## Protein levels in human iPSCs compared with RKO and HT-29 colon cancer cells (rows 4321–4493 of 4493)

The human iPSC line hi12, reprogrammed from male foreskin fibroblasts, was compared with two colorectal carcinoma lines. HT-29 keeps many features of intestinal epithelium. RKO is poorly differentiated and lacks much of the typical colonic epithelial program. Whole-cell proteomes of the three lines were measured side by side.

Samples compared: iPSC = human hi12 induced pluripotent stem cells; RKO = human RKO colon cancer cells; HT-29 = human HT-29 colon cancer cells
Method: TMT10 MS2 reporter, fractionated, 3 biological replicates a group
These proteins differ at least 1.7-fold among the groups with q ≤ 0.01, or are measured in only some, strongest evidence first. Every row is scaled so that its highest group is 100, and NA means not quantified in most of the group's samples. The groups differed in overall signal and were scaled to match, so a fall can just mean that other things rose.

| gene | iPSC | RKO | HT-29 |
| --- | --- | --- | --- |
| LANCL1 | 80 | 100 | 57 |
| C1orf52 | 86 | 100 | 56 |
| PPP2R3A | 100 | 41 | 58 |
| FAM20B | 55 | 83 | 100 |
| MIDEAS | 54 | 85 | 100 |
| EIF2AK3 | 100 | 51 | 67 |
| TPBG | 100 | 54 | 57 |
| MAML1 | 100 | 51 | 73 |
| METTL17 | 100 | 81 | 53 |
| SCO2 | 57 | 100 | 70 |
| NFYB | 100 | 45 | 97 |
| MAP2K1 | 54 | 66 | 100 |
| BBS7 | 100 | 89 | 52 |
| CEP68 | 100 | 38 | NA |
| YIPF3 | 53 | 45 | 100 |
| ALG13 | 100 | 52 | 67 |
| RHBDD2 | 54 | 100 | 66 |
| WDCP | 100 | 96 | 56 |
| OSGEP | 96 | 100 | 57 |
| CLTCL1 | 55 | 52 | 100 |
| ZNF830 | 57 | 100 | 76 |
| COX7C | 47 | 100 | 60 |
| NDEL1 | 100 | 64 | 58 |
| TRAPPC10 | 100 | 53 | 74 |
| NAT1 | 60 | 100 | 50 |
| ATG13 | 100 | 83 | 56 |
| CRIM1 | 51 | 58 | 100 |
| SP2 | 77 | 56 | 100 |
| MYC | 46 | 100 | 98 |
| MSANTD7 | 53 | 100 | 66 |
| SELENOM | 35 | 100 | 70 |
| MRPS12 | 48 | 100 | 50 |
| RAPGEF2 | 100 | 68 | 55 |
| PGK2 | 53 | 63 | 100 |
| TMEM65 | 52 | 100 | 75 |
| JMJD4 | 53 | 100 | 84 |
| L3MBTL2 | 79 | 100 | 55 |
| BBS9 | 44 | 56 | 100 |
| RCHY1 | 100 | 100 | 57 |
| TTC21B | 98 | 100 | 57 |
| MRPS24 | 100 | 50 | 72 |
| NPRL3 | 69 | 51 | 100 |
| DPF1 | 100 | 50 | 57 |
| SREBF2 | 100 | 54 | 58 |
| CHURC1 | 57 | 100 | 67 |
| ATP5MJ | 75 | 100 | 56 |
| WASHC3 | 80 | 48 | 100 |
| OGFOD2 | 85 | 51 | 100 |
| HMGXB3 | 59 | 100 | 49 |
| MTSS2 | 67 | 100 | 52 |
| C9orf40 | 87 | 100 | 52 |
| SMAP1 | 84 | 54 | 100 |
| LMF2 | 100 | 65 | 54 |
| ZNF808 | 70 | 100 | 44 |
| SLIT3 | 85 | 52 | 100 |
| CNNM4 | 52 | 100 | 61 |
| AP4E1 | 69 | 100 | 47 |
| BORCS5 | 57 | 100 | 79 |
| AP1AR | 48 | 51 | 100 |
| PPP1R13B | 57 | 69 | 100 |
| ZBTB9 | 99 | 100 | 55 |
| ZNF511 | 100 | 53 | 81 |
| NME3 | 100 | 67 | 47 |
| TDP2 | 100 | 72 | 55 |
| TM9SF3 | 67 | 100 | 55 |
| TBC1D22A | 81 | 100 | 50 |
| NSUN6 | 100 | 88 | 53 |
| NAGLU | 100 | 85 | 51 |
| POP4 | 53 | 60 | 100 |
| IFIT3 | 51 | 64 | 100 |
| DCBLD1 | 45 | 55 | 100 |
| GCA | 100 | 46 | 81 |
| B4GALT7 | 68 | 100 | 56 |
| BRMS1 | 95 | 54 | 100 |
| IGF2 | 43 | 100 | NA |
| ALKBH7 | 100 | 47 | 57 |
| ARL6IP5 | 78 | 100 | 58 |
| ALKBH1 | 61 | 100 | 46 |
| USP12 | NA | 100 | 42 |
| BET1L | 75 | 57 | 100 |
| SSH1 | 55 | 100 | 51 |
| NAB1 | 55 | 100 | 75 |
| SLC7A11 | 71 | 54 | 100 |
| MTG2 | 57 | 61 | 100 |
| RNF145 | 100 | 84 | 48 |
| NF2 | 56 | 100 | 95 |
| BCAS3 | 100 | 55 | 62 |
| IFT172 | 68 | 100 | 54 |
| TXNDC15 | 92 | 100 | 51 |
| LTBP1 | 100 | 73 | 56 |
| UCK1 | 74 | 100 | 52 |
| SAV1 | 100 | 57 | 59 |
| PI4K2B | 100 | 99 | 48 |
| S100A9 | 100 | 59 | 50 |
| MRPL54 | 68 | 51 | 100 |
| INIP | 55 | 100 | 75 |
| UTY | 70 | 47 | 100 |
| RNF141 | 51 | 64 | 100 |
| COQ3 | 42 | 100 | 79 |
| CDR2 | 86 | 55 | 100 |
| ATXN7L3B | 87 | 100 | 51 |
| SUCO | 80 | 52 | 100 |
| ACTR3B | 54 | 69 | 100 |
| FBXW11 | 63 | 100 | 57 |
| AP5Z1 | 66 | 51 | 100 |
| MLLT10 | 100 | 72 | 53 |
| PRDM11 | 100 | 49 | 70 |
| POLR3D | 100 | 56 | 78 |
| CDIPT | 100 | 72 | 55 |
| PPP1R17 | 100 | 49 | 81 |
| PCDHGC3 | 100 | 49 | 72 |
| ZC3HAV1L | 54 | 100 | 85 |
| MLST8 | 92 | 100 | 51 |
| ENDOG | 57 | 100 | 73 |
| NTAQ1 | 53 | 62 | 100 |
| GORAB | 100 | 47 | 78 |
| DPP8 | 53 | 75 | 100 |
| ARHGEF19 | 100 | 53 | 49 |
| IDO1 | 100 | 46 | 51 |
| GPBP1 | 100 | 74 | 57 |
| DGKE | 45 | 100 | 67 |
| BCL2L12 | 100 | 90 | 54 |
| BAHD1 | 75 | 54 | 100 |
| RILPL1 | 67 | 100 | 56 |
| MMAB | 54 | 59 | 100 |
| EPB41L4B | 82 | 58 | 100 |
| PEF1 | 100 | 56 | 70 |
| EBAG9 | 55 | 100 | 75 |
| USP40 | 51 | 62 | 100 |
| RUNDC1 | 49 | 70 | 100 |
| YIPF5 | 80 | 57 | 100 |
| CHTF8 | 58 | 100 | 45 |
| SUPT20H | 52 | 60 | 100 |
| AVL9 | 55 | 100 | 93 |
| EIF4EBP2 | 100 | 49 | 83 |
| BORA | 56 | 100 | 77 |
| SLC30A5 | 88 | 46 | 100 |
| NDST1 | 100 | 66 | 57 |
| SFT2D3 | 100 | 54 | 56 |
| HAUS2 | 95 | 100 | 56 |
| SFXN4 | 54 | 79 | 100 |
| EPC2 | 57 | 100 | 47 |
| TMEM9B | NA | 55 | 100 |
| TMEM63B | 57 | 52 | 100 |
| CBR4 | 51 | 64 | 100 |
| RAB43 | 100 | 54 | 70 |
| ZCCHC9 | 100 | 57 | 58 |
| CAAP1 | 100 | 71 | 50 |
| TMEM230 | 100 | 89 | 53 |
| SH2B1 | 54 | 100 | 89 |
| MCEE | 65 | 52 | 100 |
| NCBP2AS2 | 60 | 100 | 57 |
| STK11IP | 100 | 69 | 52 |
| RP9 | 60 | 100 | 55 |
| ZNF260 | 87 | 100 | 51 |
| TTL | 95 | 55 | 100 |
| APH1A | 69 | 100 | 52 |
| TNFRSF10D | 57 | 100 | 61 |
| JCAD | 63 | 50 | 100 |
| TOMM6 | 74 | 100 | 55 |
| AP5B1 | 57 | 100 | 79 |
| CLN6 | 93 | 55 | 100 |
| PLA2G15 | 69 | 100 | 55 |
| FRMD6 | 60 | 100 | 51 |
| RMND5B | 73 | 100 | 56 |
| ZNF608 | 65 | 54 | 100 |
| ANKRD49 | 63 | 56 | 100 |
| FBXO45 | 77 | 100 | 56 |
| WDR19 | 92 | 56 | 100 |
| SYPL1 | 60 | 100 | 54 |
| TPP1 | 55 | 74 | 100 |
| KIRREL1 | 89 | 100 | 57 |
| KBTBD11 | 57 | 83 | 100 |